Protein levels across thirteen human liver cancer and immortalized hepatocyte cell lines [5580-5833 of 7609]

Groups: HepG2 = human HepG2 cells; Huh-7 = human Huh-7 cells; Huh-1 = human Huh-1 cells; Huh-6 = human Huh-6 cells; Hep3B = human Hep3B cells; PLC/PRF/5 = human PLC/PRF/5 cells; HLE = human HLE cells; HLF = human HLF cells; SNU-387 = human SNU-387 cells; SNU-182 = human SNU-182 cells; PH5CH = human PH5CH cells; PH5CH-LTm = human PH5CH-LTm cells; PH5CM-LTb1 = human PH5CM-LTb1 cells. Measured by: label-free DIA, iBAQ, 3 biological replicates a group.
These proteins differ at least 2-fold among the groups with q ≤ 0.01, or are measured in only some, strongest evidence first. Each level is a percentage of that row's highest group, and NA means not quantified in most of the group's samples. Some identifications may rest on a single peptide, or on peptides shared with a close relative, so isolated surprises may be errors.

symbol,protein_id,description,HepG2,Huh-7,Huh-1,Huh-6,Hep3B,PLC/PRF/5,HLE,HLF,SNU-387,SNU-182,PH5CH,PH5CH-LTm,PH5CM-LTb1
HINT3,Q9NQE9,Adenosine 5'-monophosphoramidase HINT3,89,70,60,61,28,93,51,43,100,40,46,29,41
MRAS,O14807,Ras-related protein M-Ras,31,NA,NA,NA,39,NA,NA,NA,42,100,14,NA,NA
METTL1,Q9UBP6,tRNA (guanine-N(7)-)-methyltransferase,77,60,100,54,61,85,61,65,31,36,52,45,60
ARCN1,P48444,Coatomer subunit delta,65,71,63,72,67,100,65,64,79,63,43,51,53
CCNL1,Q9UK58,Cyclin-L1,87,46,85,80,76,100,35,47,58,12,66,69,72
MRPL52,Q86TS9,Large ribosomal subunit protein mL52,100,38,83,68,26,68,17,43,NA,38,24,NA,NA
KIF18A,Q8NI77,Kinesin-like protein KIF18A,NA,24,10,53,48,NA,62,56,NA,22,60,81,100
ACTR8,Q9H981,Actin-related protein 8,74,52,88,60,94,83,100,64,24,52,54,46,53
ESCO2,Q56NI9,N-acetyltransferase ESCO2,17,55,8,16,11,26,100,66,28,NA,56,51,62
UQCR10,Q9UDW1,Cytochrome b-c1 complex subunit 9,88,43,100,48,38,38,43,43,33,57,55,54,42
CETN3,O15182,Centrin-3,38,44,33,33,40,37,63,61,61,50,64,100,100
COMMD10,Q9Y6G5,COMM domain-containing protein 10,37,41,42,47,27,27,57,38,90,57,73,100,93
RIPK2,O43353,Receptor-interacting serine/threonine-protein kinase 2,5,8,13,9,10,100,30,50,7,63,65,12,12
BIRC5,O15392,Baculoviral IAP repeat-containing protein 5,14,77,39,57,79,19,87,48,26,22,100,34,85
SCML2,Q9UQR0,Sex comb on midleg-like protein 2,44,95,42,98,43,100,70,72,NA,73,44,60,92
DDX56,Q9NY93,Probable ATP-dependent RNA helicase DDX56,83,42,76,100,66,71,75,84,43,62,77,91,89
MAP2K1,Q02750,Dual specificity mitogen-activated protein kinase kinase 1,52,100,90,70,77,92,38,47,80,95,73,85,86
GTPBP1,O00178,GTP-binding protein 1,100,57,23,91,79,55,35,72,73,57,59,43,45
DNAJC17,Q9NVM6,DnaJ homolog subfamily C member 17,49,44,100,31,63,56,34,54,52,40,58,56,56
PAPOLA,P51003,Poly(A) polymerase alpha,70,92,63,53,60,100,50,60,42,61,69,73,83
HSCB,Q8IWL3,Iron-sulfur cluster co-chaperone protein HscB,80,63,41,50,100,69,79,51,12,41,40,39,47
RAC3,P60763,Ras-related C3 botulinum toxin substrate 3,31,100,83,76,94,39,67,61,77,70,56,67,54
ABI2,Q9NYB9,Abl interactor 2,64,49,43,51,43,53,74,75,100,66,71,62,58
ARHGAP8,P85298,Rho GTPase-activating protein 8,NA,NA,NA,100,42,NA,NA,NA,NA,18,NA,NA,NA
SRF,P11831,Serum response factor,41,29,17,23,18,100,42,42,48,32,30,38,35
MRPL58,Q14197,Large ribosomal subunit protein mL62,100,49,84,65,49,51,54,55,49,51,46,49,51
SUCLG2,Q96I99,"Succinate--CoA ligase [GDP-forming] subunit beta, mitochondrial",100,53,95,81,85,78,73,40,97,73,48,42,32
XYLT2,Q9H1B5,Xylosyltransferase 2,77,42,26,100,19,25,36,33,50,74,35,19,16
CEP78,Q5JTW2,Centrosomal protein of 78 kDa,27,79,21,100,48,18,38,37,53,16,25,34,40
ECSIT,Q9BQ95,"Evolutionarily conserved signaling intermediate in Toll pathway, mitochondrial",59,64,83,61,90,58,53,40,35,46,76,77,100
ICOSLG,O75144,ICOS ligand,28,44,NA,100,25,12,8,NA,28,NA,52,NA,NA
IARS1,P41252,"Isoleucine--tRNA ligase, cytoplasmic",87,73,95,87,65,91,63,68,100,92,50,48,52
NFYC,Q13952,Nuclear transcription factor Y subunit gamma,43,40,40,51,36,30,68,59,78,38,69,88,100
SPP2,Q13103,Secreted phosphoprotein 24,NA,50,NA,NA,31,NA,12,NA,76,17,26,76,100
ACVR1,Q04771,Activin receptor type-1,22,34,18,43,100,47,25,14,90,26,24,14,15
PIK3CA,P42336,"Phosphatidylinositol 4,5-bisphosphate 3-kinase catalytic subunit alpha isoform",31,34,30,15,38,16,20,14,100,66,23,38,20
SCAF11,Q99590,Protein SCAF11,39,57,59,60,37,56,53,49,42,33,71,65,100
HAO1,Q9UJM8,2-Hydroxyacid oxidase 1,NA,NA,100,NA,NA,NA,NA,NA,NA,NA,12,NA,34
PLXNB2,O15031,Plexin-B2,65,68,52,65,90,100,51,54,84,44,58,51,45
FBXO4,Q9UKT5,F-box only protein 4,21,14,87,49,24,61,63,67,100,29,57,8,16
CARS1,P49589,"Cysteine--tRNA ligase, cytoplasmic",65,45,47,90,100,73,81,93,76,52,51,63,72
DCAF10,Q5QP82,DDB1- and CUL4-associated factor 10,14,100,20,72,31,26,16,20,54,64,5,17,22
LRRC28,Q86X40,Leucine-rich repeat-containing protein 28,23,96,100,25,36,91,56,55,NA,NA,33,NA,NA
TMEM86B,Q8N661,Lysoplasmalogenase TMEM86B,58,63,10,NA,100,85,NA,NA,NA,NA,NA,NA,NA
NCKAP1,Q9Y2A7,Nck-associated protein 1,65,65,84,72,50,86,90,100,89,62,67,43,46
TTC7B,Q86TV6,Tetratricopeptide repeat protein 7B,NA,NA,NA,NA,NA,NA,NA,NA,7,100,7,NA,NA
RPAP2,Q8IXW5,Putative RNA polymerase II subunit B1 CTD phosphatase RPAP2,47,57,88,80,25,94,77,64,100,64,39,76,73
CAMKK2,Q96RR4,Calcium/calmodulin-dependent protein kinase kinase 2,98,30,44,52,62,25,73,100,43,93,54,19,16
TEFM,Q96QE5,"Transcription elongation factor, mitochondrial",75,16,43,55,51,54,30,41,10,39,56,100,81
MED25,Q71SY5,Mediator of RNA polymerase II transcription subunit 25,35,42,29,26,32,31,54,41,33,32,53,100,97
DTWD2,Q8NBA8,tRNA-uridine aminocarboxypropyltransferase 2,41,9,100,58,53,57,62,58,85,75,12,88,27
KLHL18,O94889,Kelch-like protein 18,15,66,7,61,32,6,100,45,43,32,37,53,46
SP2,Q02086,Transcription factor Sp2,38,18,42,39,19,24,32,18,64,NA,62,85,100
DBR1,Q9UK59,Lariat debranching enzyme,59,75,70,49,100,42,42,33,53,59,68,57,57
ZMPSTE24,O75844,CAAX prenyl protease 1 homolog,64,64,100,61,42,85,30,50,54,59,40,58,65
YWHAB,P31946,14-3-3 protein beta/alpha,45,47,52,49,50,49,58,61,100,66,64,83,86
STARD3,Q14849,StAR-related lipid transfer protein 3,100,38,27,82,26,43,48,61,29,57,49,11,28
EIF1,P41567,Eukaryotic translation initiation factor 1,55,44,79,60,32,100,42,55,38,40,29,26,36
DYNLL1,P63167,"Dynein light chain 1, cytoplasmic",82,63,86,97,52,82,94,86,45,100,62,31,33
EPC2,Q52LR7,Enhancer of polycomb homolog 2,69,91,36,39,57,19,59,48,51,29,100,75,69
NUPR1,O60356,Nuclear protein 1,9,NA,26,15,100,41,NA,NA,21,6,NA,NA,NA
PARL,Q9H300,"Presenilin-associated rhomboid-like protein, mitochondrial",63,89,91,96,93,100,30,39,40,45,61,68,56
GPS2,Q13227,G protein pathway suppressor 2,36,70,60,61,76,23,NA,58,100,54,69,95,97
DMWD,Q09019,Dystrophia myotonica WD repeat-containing protein,13,100,30,12,28,27,62,51,33,88,27,14,23
FAM50B,Q9Y247,Protein FAM50B,29,17,43,100,18,73,29,84,40,17,26,31,38
SNX15,Q9NRS6,Sorting nexin-15,59,77,64,62,57,84,89,100,79,40,76,61,68
TXNDC9,O14530,Thioredoxin domain-containing protein 9,48,46,29,65,100,46,76,71,68,69,94,93,96
CHSY1,Q86X52,Chondroitin sulfate synthase 1,50,49,20,56,35,44,64,55,100,88,67,NA,20
DCLK1,O15075,Serine/threonine-protein kinase DCLK1,NA,NA,NA,NA,NA,NA,NA,NA,NA,100,NA,12,NA
AAK1,Q2M2I8,AP2-associated protein kinase 1,51,85,73,75,83,54,78,76,94,100,59,57,45
AP1S3,Q96PC3,AP-1 complex subunit sigma-3,39,20,100,75,22,21,52,55,3,31,50,10,19
FSAF1,Q8NDD1,40S small subunit processome assembly factor 1,100,44,28,64,62,38,32,42,15,57,53,67,73
ATG16L1,Q676U5,Autophagy-related protein 16-1,38,63,44,71,50,40,24,21,20,100,29,16,29
REEP4,Q9H6H4,Receptor expression-enhancing protein 4,40,74,35,64,55,81,51,54,69,51,97,75,100
NCKAP1L,P55160,Nck-associated protein 1-like,100,57,59,71,31,76,18,63,NA,49,23,9,NA
EXOSC1,Q9Y3B2,Exosome complex component CSL4,75,67,100,68,81,48,98,80,40,69,57,72,61
CS,O75390,"Citrate synthase, mitochondrial",81,49,100,48,69,59,67,59,61,41,63,80,78
MTX3,Q5HYI7,Metaxin-3,88,66,33,65,69,41,25,37,75,100,38,54,63
MED13,Q9UHV7,Mediator of RNA polymerase II transcription subunit 13,25,34,41,18,51,23,33,34,67,43,81,97,100
TBC1D17,Q9HA65,TBC1 domain family member 17,35,87,52,43,73,100,47,43,81,76,37,45,38
BCL10,O95999,B-cell lymphoma/leukemia 10,23,15,21,33,29,31,66,47,100,24,39,32,37
C2CD5,Q86YS7,C2 domain-containing protein 5,60,62,48,52,86,73,78,84,72,32,62,100,90
EXD2,Q9NVH0,Exonuclease 3'-5' domain-containing protein 2,42,34,26,33,42,97,59,29,100,69,26,30,29
GORAB,Q5T7V8,RAB6-interacting golgin,31,90,100,44,99,97,17,46,78,13,72,19,18
CCDC6,Q16204,Coiled-coil domain-containing protein 6,61,58,100,84,42,57,78,68,73,55,59,61,58
GFER,P55789,FAD-linked sulfhydryl oxidase ALR,65,58,62,33,65,56,97,100,54,61,46,50,42
MRPS15,P82914,Small ribosomal subunit protein uS15m,87,47,63,63,40,59,50,44,60,58,68,82,100
CERS1,P27544,Ceramide synthase 1,68,45,NA,100,23,NA,NA,NA,NA,52,45,NA,NA
MRPS17,Q9Y2R5,Small ribosomal subunit protein uS17m,84,38,64,65,51,43,59,47,53,57,72,82,100
HNRNPF,P52597,Heterogeneous nuclear ribonucleoprotein F,83,52,100,85,89,65,74,94,54,46,87,86,80
ATP1A1,P05023,Sodium/potassium-transporting ATPase subunit alpha-1,77,100,53,98,48,43,57,50,73,51,52,75,86
SOWAHC,Q53LP3,Ankyrin repeat domain-containing protein SOWAHC,100,59,90,49,80,63,50,54,42,73,38,26,30
SEPSECS,Q9HD40,O-phosphoseryl-tRNA(Sec) selenium transferase,30,77,24,38,100,81,21,26,NA,22,18,NA,NA
ADSL,P30566,Adenylosuccinate lyase,65,53,71,62,58,68,65,100,40,36,36,44,37
PTPN9,P43378,Tyrosine-protein phosphatase non-receptor type 9,33,33,75,47,31,34,26,27,95,100,65,26,39
POLE4,Q9NR33,DNA polymerase epsilon subunit 4,28,36,48,NA,43,22,39,25,48,80,100,87,87
GID8,Q9NWU2,Glucose-induced degradation protein 8 homolog,36,76,34,32,71,25,66,41,83,74,100,69,80
CBX6,O95503,Chromobox protein homolog 6,70,NA,NA,NA,NA,NA,NA,100,NA,NA,57,6,15
DOCK11,Q5JSL3,Dedicator of cytokinesis protein 11,18,44,NA,74,25,40,40,44,57,100,78,51,35
CEP85,Q6P2H3,Centrosomal protein of 85 kDa,47,71,78,87,30,36,79,87,100,64,85,68,38
ACBD3,Q9H3P7,Golgi resident protein GCP60,58,75,60,50,49,61,38,52,100,89,58,49,52
TBCC,Q15814,Tubulin-specific chaperone C,92,64,90,44,82,69,100,95,99,75,69,76,69
CAAP1,Q9H8G2,Caspase activity and apoptosis inhibitor 1,100,80,27,81,70,96,55,51,62,71,58,56,76
AMMECR1,Q9Y4X0,Nuclear protein AMMECR1,NA,35,13,86,10,22,100,79,NA,96,16,44,60
DDX24,Q9GZR7,ATP-dependent RNA helicase DDX24,63,49,43,72,47,63,76,48,36,100,68,56,70
TCEA2,Q15560,Transcription elongation factor A protein 2,74,46,61,60,49,30,64,51,29,65,63,100,94
TMEM102,Q8N9M5,Transmembrane protein 102,24,25,39,47,100,57,33,56,NA,26,46,52,85
ARFIP1,P53367,Arfaptin-1,51,81,42,52,77,59,100,89,93,79,83,80,86
WDFY1,Q8IWB7,WD repeat and FYVE domain-containing protein 1,100,36,43,99,69,36,51,51,63,85,44,34,29
LZTFL1,Q9NQ48,Leucine zipper transcription factor-like protein 1,47,78,38,71,27,40,100,47,92,90,77,96,95
FARSA,Q9Y285,Phenylalanine--tRNA ligase alpha subunit,77,66,100,79,49,80,72,76,77,69,47,62,59
ARL8B,Q9NVJ2,ADP-ribosylation factor-like protein 8B,30,41,52,56,58,57,55,32,30,100,43,39,38
COX16,Q9P0S2,"Cytochrome c oxidase assembly protein COX16 homolog, mitochondrial",62,46,44,29,93,35,26,28,22,66,90,100,75
ST3GAL1,Q11201,"CMP-N-acetylneuraminate-beta-galactosamide-alpha-2,3-sialyltransferase 1",34,NA,7,NA,NA,NA,NA,NA,12,100,12,NA,NA
PRDX3,P30048,"Thioredoxin-dependent peroxide reductase, mitochondrial",100,99,81,57,59,98,65,65,87,46,64,65,63
ACBD7,Q8N6N7,Acyl-CoA-binding domain-containing protein 7,14,13,NA,NA,NA,22,21,18,53,23,51,59,100
WIZ,O95785,Protein Wiz,45,80,40,50,100,37,68,71,31,39,95,63,62
TENM3,Q9P273,Teneurin-3,31,75,32,33,NA,41,47,100,3,18,NA,NA,NA
NCLN,Q969V3,BOS complex subunit NCLN,72,77,64,70,61,100,41,52,58,57,53,53,57
ADIRF,Q15847,Adipogenesis regulatory factor,NA,NA,20,NA,NA,NA,NA,NA,100,NA,NA,NA,NA
ARMCX1,Q9P291,Armadillo repeat-containing X-linked protein 1,6,NA,13,10,14,9,100,20,41,12,20,NA,NA
RBBP6,Q7Z6E9,E3 ubiquitin-protein ligase RBBP6,58,65,55,47,92,50,78,71,46,30,89,92,100
GAB1,Q13480,GRB2-associated-binding protein 1,56,83,51,58,100,18,49,52,14,9,38,42,85
NYAP2,Q9P242,Neuronal tyrosine-phosphorylated phosphoinositide-3-kinase adapter 2,NA,NA,NA,NA,NA,NA,NA,NA,NA,100,12,NA,NA
SELENOI,Q9C0D9,Ethanolaminephosphotransferase 1,89,90,93,93,70,100,44,40,38,60,34,38,49
SLC16A2,P36021,Monocarboxylate transporter 8,NA,NA,NA,8,NA,81,NA,NA,NA,NA,NA,100,39
TSPAN6,O43657,Tetraspanin-6,95,100,49,96,65,43,47,28,23,83,52,74,66
ATP6V1D,Q9Y5K8,V-type proton ATPase subunit D,82,77,31,61,49,88,100,66,66,92,82,91,99
AKAP8,O43823,A-kinase anchor protein 8,52,80,64,69,78,74,47,41,36,37,65,100,90
LRP5,O75197,Low-density lipoprotein receptor-related protein 5,22,100,11,24,71,11,10,NA,74,29,13,8,23
TRMU,O75648,Mitochondrial tRNA-specific 2-thiouridylase 1,76,70,63,100,41,52,33,38,32,29,37,50,33
POLR3F,Q9H1D9,DNA-directed RNA polymerase III subunit RPC6,72,41,36,48,35,33,100,66,35,61,62,78,92
RAB7A,P51149,Ras-related protein Rab-7a,55,100,55,91,60,72,48,50,83,60,58,64,70
POLR3H,Q9Y535,DNA-directed RNA polymerase III subunit RPC8,100,43,32,45,58,27,71,70,38,22,90,75,75
YTHDC2,Q9H6S0,3'-5' RNA helicase YTHDC2,47,49,87,37,58,72,100,80,68,46,36,42,42
PPP3CC,P48454,Serine/threonine-protein phosphatase 2B catalytic subunit gamma isoform,12,NA,NA,NA,NA,58,100,72,46,18,31,20,59
FLII,Q13045,Protein flightless-1 homolog,44,46,58,50,59,39,58,75,100,83,52,53,62
NGDN,Q8NEJ9,Neuroguidin,98,55,100,51,46,71,85,76,34,90,54,60,70
CCNL2,Q96S94,Cyclin-L2,44,61,48,100,62,48,34,44,21,25,37,52,48
CTHRC1,Q96CG8,Collagen triple helix repeat-containing protein 1,50,22,NA,100,86,NA,NA,NA,NA,62,NA,NA,NA
MFN2,O95140,Mitofusin-2,90,48,53,94,44,53,62,56,73,100,46,46,44
ZNF326,Q5BKZ1,DBIRD complex subunit ZNF326,49,100,76,49,67,57,71,69,61,39,46,70,60
GET4,Q7L5D6,Golgi to ER traffic protein 4 homolog,42,41,46,69,88,50,52,58,48,58,62,83,100
DTNBP1,Q96EV8,Dysbindin,10,5,8,6,19,100,16,8,14,12,16,24,20
TLE4,Q04727,Transducin-like enhancer protein 4,NA,NA,NA,33,10,NA,24,77,NA,NA,35,79,100
CCT2,P78371,T-complex protein 1 subunit beta,68,100,97,86,79,76,100,90,44,73,73,77,77
KIDINS220,Q9ULH0,Kinase D-interacting substrate of 220 kDa,48,40,33,42,37,52,60,63,19,100,48,38,42
ARFIP2,P53365,Arfaptin-2,44,63,50,100,85,37,75,88,54,63,49,70,59
CEP76,Q8TAP6,Centrosomal protein of 76 kDa,31,100,46,30,39,48,39,52,51,88,38,44,54
ZGPAT,Q8N5A5,Zinc finger CCCH-type with G patch domain-containing protein,81,77,94,48,100,39,70,61,59,38,39,47,39
ATF3,P18847,Cyclic AMP-dependent transcription factor ATF-3,11,17,13,100,15,NA,18,23,NA,34,13,12,20
PAX6,P26367,Paired box protein Pax-6,NA,9,NA,NA,NA,NA,9,NA,NA,100,NA,NA,NA
CHD7,Q9P2D1,Chromodomain-helicase-DNA-binding protein 7,78,100,37,92,71,38,18,37,7,27,56,17,26
NFU1,Q9UMS0,"NFU1 iron-sulfur cluster scaffold homolog, mitochondrial",30,78,18,23,60,32,100,41,71,71,53,63,51
ATP5F1A,P25705,"ATP synthase F(1) complex subunit alpha, mitochondrial",91,70,67,54,55,100,58,48,53,57,42,62,56
SP110,Q9HB58,Sp110 nuclear body protein,80,NA,12,NA,14,6,21,83,100,NA,20,35,8
PIK3CB,P42338,"Phosphatidylinositol 4,5-bisphosphate 3-kinase catalytic subunit beta isoform",69,50,95,57,51,100,30,38,31,34,36,18,34
RNF113A,O15541,E3 ubiquitin-protein ligase RNF113A,74,36,78,40,47,54,41,55,46,100,34,35,33
CREB3L3,Q68CJ9,Cyclic AMP-responsive element-binding protein 3-like protein 3,20,28,58,NA,NA,100,NA,NA,NA,NA,NA,NA,NA
SRSF11,Q05519,Serine/arginine-rich splicing factor 11,60,61,54,41,64,51,40,40,52,52,60,87,100
MRPL54,Q6P161,Large ribosomal subunit protein mL54,70,78,75,38,100,46,67,59,96,45,59,55,48
XPC,Q01831,DNA repair protein complementing XP-C cells,79,53,53,100,65,34,51,45,64,59,32,22,23
NPC1,O15118,NPC intracellular cholesterol transporter 1,90,75,43,100,42,97,56,85,60,30,38,46,39
URB1,O60287,Nucleolar pre-ribosomal-associated protein 1,88,62,83,100,67,59,58,64,31,62,73,57,75
TMED5,Q9Y3A6,Transmembrane emp24 domain-containing protein 5,100,71,40,48,78,94,27,34,63,32,29,36,31
POGZ,Q7Z3K3,Pogo transposable element with ZNF domain,46,47,56,55,95,50,42,63,32,100,63,53,49
CEP112,Q8N8E3,Centrosomal protein of 112 kDa,NA,NA,NA,NA,NA,12,36,45,100,47,NA,NA,NA
KIAA0930,Q6ICG6,Uncharacterized protein KIAA0930,10,24,14,17,25,14,18,17,31,19,31,90,100
VPS13B,Q7Z7G8,Intermembrane lipid transfer protein VPS13B,28,38,24,23,24,32,16,12,NA,NA,58,100,79
MRPS7,Q9Y2R9,Small ribosomal subunit protein uS7m,100,58,78,66,52,58,63,59,46,57,64,62,67
FURIN,P09958,Furin,24,100,NA,22,52,46,4,25,NA,17,NA,NA,NA
DNAJB6,O75190,DnaJ homolog subfamily B member 6,26,47,46,65,54,42,48,59,39,95,96,100,95
BAG5,Q9UL15,BAG family molecular chaperone regulator 5,68,37,64,60,56,85,52,49,66,100,65,57,77
ARHGAP45,Q92619,Rho GTPase-activating protein 45,84,44,NA,NA,100,NA,NA,NA,NA,14,70,19,45
ATG5,Q9H1Y0,Autophagy protein 5,75,99,72,59,86,85,100,82,93,51,59,55,43
SSRP1,Q08945,FACT complex subunit SSRP1,86,53,76,53,98,46,70,100,41,61,76,76,87
EIF4H,Q15056,Eukaryotic translation initiation factor 4H,35,54,53,63,65,50,67,51,99,100,81,82,67
SEC61A1,P61619,Protein transport protein Sec61 subunit alpha isoform 1,77,74,53,100,48,86,30,36,66,64,45,59,56
FNBP4,Q8N3X1,Formin-binding protein 4,79,98,70,75,48,63,80,69,50,36,78,100,95
SNX4,O95219,Sorting nexin-4,46,68,70,52,63,50,29,30,100,89,30,22,29
AMMECR1L,Q6DCA0,AMMECR1-like protein,35,48,NA,52,49,NA,19,21,23,96,71,77,100
LRRC14,Q15048,Leucine-rich repeat-containing protein 14,32,73,65,80,15,16,40,22,38,100,85,23,47
INO80C,Q6PI98,INO80 complex subunit C,81,44,72,56,33,48,92,100,30,24,53,51,48
PRP4K,Q13523,Serine/threonine-protein kinase PRP4 homolog,97,52,71,48,100,79,58,74,49,50,58,41,40
ZC3H18,Q86VM9,Zinc finger CCCH domain-containing protein 18,66,93,78,54,55,34,43,42,45,50,66,85,100
NAA30,Q147X3,N-alpha-acetyltransferase 30,57,47,100,70,38,72,60,62,47,75,48,65,71
NDUFV1,P49821,"NADH dehydrogenase [ubiquinone] flavoprotein 1, mitochondrial",100,53,55,42,37,50,35,38,77,39,40,27,29
GNA14,O95837,Guanine nucleotide-binding protein subunit alpha-14,30,27,27,43,33,14,25,25,100,35,25,31,24
HS6ST2,Q96MM7,Heparan-sulfate 6-O-sulfotransferase 2,44,57,100,78,46,69,76,83,15,39,28,NA,NA
UPF3A,Q9H1J1,Regulator of nonsense transcripts 3A,88,75,6,29,95,100,NA,41,40,NA,31,NA,NA
LMF1,Q96S06,Lipase maturation factor 1,17,100,NA,15,16,10,NA,NA,34,11,29,39,16
KIFC3,Q9BVG8,Kinesin-like protein KIFC3,25,68,35,19,28,54,33,33,15,25,61,85,100
NDUFS8,O00217,"NADH dehydrogenase [ubiquinone] iron-sulfur protein 8, mitochondrial",100,63,67,36,60,54,42,39,76,41,43,48,45
ZFTRAF1,P0DTL6,Zinc finger TRAF-type-containing protein 1,59,51,93,60,71,17,28,32,36,98,100,89,88
RFT1,Q96AA3,Man(5)GlcNAc(2)-PP-dolichol translocation protein RFT1,69,46,56,80,70,66,65,44,29,100,38,51,59
NISCH,Q9Y2I1,Nischarin,82,60,53,99,47,22,82,49,49,100,72,55,81
AIFM1,O95831,"Apoptosis-inducing factor 1, mitochondrial",80,77,92,49,100,83,57,43,60,63,48,62,72
SRRM2,Q9UQ35,Serine/arginine repetitive matrix protein 2,50,60,66,42,61,41,50,40,49,43,81,100,97
AHSA1,O95433,Activator of 90 kDa heat shock protein ATPase homolog 1,75,75,73,64,64,56,52,44,46,59,79,77,100
PES1,O00541,Pescadillo homolog,100,58,84,84,61,63,85,86,44,43,57,61,61
DDO,Q99489,D-aspartate oxidase,60,NA,33,NA,NA,NA,63,100,14,NA,NA,NA,NA
BCR,P11274,Breakpoint cluster region protein,62,89,38,91,100,36,40,49,56,41,58,33,45
UBR2,Q8IWV8,E3 ubiquitin-protein ligase UBR2,90,58,88,67,56,100,56,64,61,35,60,61,62
TMBIM6,P55061,Bax inhibitor 1,27,70,68,40,100,78,92,53,62,73,73,48,51
KIF1B,O60333,Kinesin-like protein KIF1B,61,72,53,96,51,68,84,100,56,57,44,36,44
TMEM259,Q4ZIN3,Membralin,89,100,69,27,74,85,41,42,76,42,66,90,79
EIF3J,O75822,Eukaryotic translation initiation factor 3 subunit J,46,51,100,39,71,83,46,48,48,58,67,75,76
ZNG1B,Q8IUF1,Zinc-regulated GTPase metalloprotein activator 1B,28,100,44,55,57,36,61,56,NA,51,53,15,21
EXOC6,Q8TAG9,Exocyst complex component 6,40,52,100,35,95,71,39,41,75,39,78,75,74
N4BP1,O75113,NEDD4-binding protein 1,54,21,41,58,44,11,100,50,85,48,35,32,31
TARS2,Q9BW92,"Threonine--tRNA ligase, mitochondrial",53,48,72,20,100,46,40,42,23,95,52,72,67
MAP4,P27816,Microtubule-associated protein 4,54,64,52,50,55,33,100,69,100,88,63,69,66
CCP110,O43303,Centriolar coiled-coil protein of 110 kDa,25,NA,NA,NA,NA,16,51,79,60,NA,71,100,61
RAVER2,Q9HCJ3,Ribonucleoprotein PTB-binding 2,100,NA,44,57,NA,34,65,51,NA,93,31,NA,8
EDEM3,Q9BZQ6,ER degradation-enhancing alpha-mannosidase-like protein 3,62,70,35,33,100,96,25,51,48,71,43,38,31
PAFAH1B1,P43034,Platelet-activating factor acetylhydrolase IB subunit beta,39,57,100,57,81,63,72,99,99,55,89,78,93
FBXL18,Q96ME1,F-box/LRR-repeat protein 18,26,26,57,98,100,57,36,90,49,77,86,90,100
CYP4V2,Q6ZWL3,Cytochrome P450 4V2,12,19,32,37,10,47,9,6,40,10,35,65,100
NOC4L,Q9BVI4,Nucleolar complex protein 4 homolog,100,38,92,80,67,82,44,97,26,69,52,37,48
IDH3B,O43837,"Isocitrate dehydrogenase [NAD] subunit beta, mitochondrial",73,90,68,61,32,64,51,50,64,100,62,57,72
ATP5F1B,P06576,"ATP synthase F(1) complex subunit beta, mitochondrial",90,74,73,55,56,100,62,49,53,60,42,53,53
CSE1L,P55060,Exportin-2,50,52,60,70,47,54,65,79,56,78,78,97,100
NKIRAS1,Q9NYS0,NF-kappa-B inhibitor-interacting Ras-like protein 1,16,81,68,52,15,30,100,74,56,39,45,76,70
DNAJA3,Q96EY1,"DnaJ homolog subfamily A member 3, mitochondrial",98,72,92,80,52,83,88,71,46,62,73,90,100
IPO5,O00410,Importin-5,49,49,35,50,76,100,24,46,54,29,50,57,58
JADE3,Q92613,Protein Jade-3,53,40,87,91,27,100,29,18,32,16,28,28,30
PLCB3,Q01970,"1-phosphatidylinositol 4,5-bisphosphate phosphodiesterase beta-3",38,54,42,55,56,75,70,96,85,39,90,100,97
NDUFB5,O43674,"NADH dehydrogenase [ubiquinone] 1 beta subcomplex subunit 5, mitochondrial",100,57,67,48,57,55,28,38,54,56,36,34,33
KPTN,Q9Y664,KICSTOR complex protein kaptin,20,47,82,36,99,100,56,54,23,42,36,33,23
RGL1,Q9NZL6,Ral guanine nucleotide dissociation stimulator-like 1,10,27,NA,100,NA,NA,NA,NA,NA,43,NA,NA,NA
STARD3NL,O95772,STARD3 N-terminal-like protein,9,32,23,43,18,35,100,61,45,62,40,20,21
USP32,Q8NFA0,Ubiquitin carboxyl-terminal hydrolase 32,50,59,35,42,57,64,100,93,40,22,47,61,36
ZNF740,Q8NDX6,Zinc finger protein 740,23,100,43,6,95,8,45,30,4,87,51,20,27
MRPL44,Q9H9J2,Large ribosomal subunit protein mL44,100,37,73,57,48,54,44,47,41,45,42,51,58
PYGO2,Q9BRQ0,Pygopus homolog 2,42,71,66,47,100,55,88,90,38,29,68,60,41
SEC13,P55735,Protein SEC13 homolog,96,78,84,68,55,82,53,43,88,100,43,44,38
DDB1,Q16531,DNA damage-binding protein 1,91,89,75,77,47,53,64,63,55,100,65,72,75
SOX13,Q9UN79,Transcription factor SOX-13,100,57,26,54,66,61,32,29,24,47,28,13,6
SLC25A32,Q9H2D1,Solute carrier family 25 member 32,24,20,55,51,21,32,27,25,26,31,83,100,74
PHKG2,P15735,"Phosphorylase b kinase gamma catalytic chain, liver/testis isoform",81,55,46,39,60,36,60,43,76,100,37,39,45
NOP16,Q9Y3C1,Nucleolar protein 16,56,43,61,74,29,41,100,58,33,49,59,54,62
SNRPB2,P08579,U2 small nuclear ribonucleoprotein B'',100,99,90,95,83,89,73,75,37,74,68,38,38
AGO1,Q9UL18,Protein argonaute-1,81,32,34,100,62,33,47,65,64,87,30,36,41
MYT1L,Q9UL68,Myelin transcription factor 1-like protein,43,49,63,41,93,100,69,56,72,22,40,81,65
NABP1,Q96AH0,SOSS complex subunit B2,16,35,54,100,67,33,82,63,26,66,79,99,49
ALG5,Q9Y673,Dolichyl-phosphate beta-glucosyltransferase,63,62,67,44,50,100,48,47,45,61,56,39,52
RUNDC1,Q96C34,RUN domain-containing protein 1,31,NA,28,NA,65,100,48,52,19,38,57,66,85
PET100,P0DJ07,"Protein PET100 homolog, mitochondrial",77,100,28,52,58,57,26,29,33,64,53,58,45
CHMP6,Q96FZ7,Charged multivesicular body protein 6,54,49,28,38,51,41,100,59,83,28,41,58,40
UQCRH,P07919,"Cytochrome b-c1 complex subunit 6, mitochondrial",38,57,100,30,52,11,96,36,35,89,74,88,57
MAST2,Q6P0Q8,Microtubule-associated serine/threonine-protein kinase 2,16,58,NA,65,NA,100,36,63,NA,42,NA,NA,NA
GCN1,Q92616,Stalled ribosome sensor GCN1,55,43,100,56,65,86,32,65,54,52,34,34,32
HAPLN1,P10915,Hyaluronan and proteoglycan link protein 1,50,32,100,24,58,45,13,25,92,26,26,NA,NA
RNF126,Q9BV68,E3 ubiquitin-protein ligase RNF126,53,89,51,40,100,52,52,42,14,34,27,29,33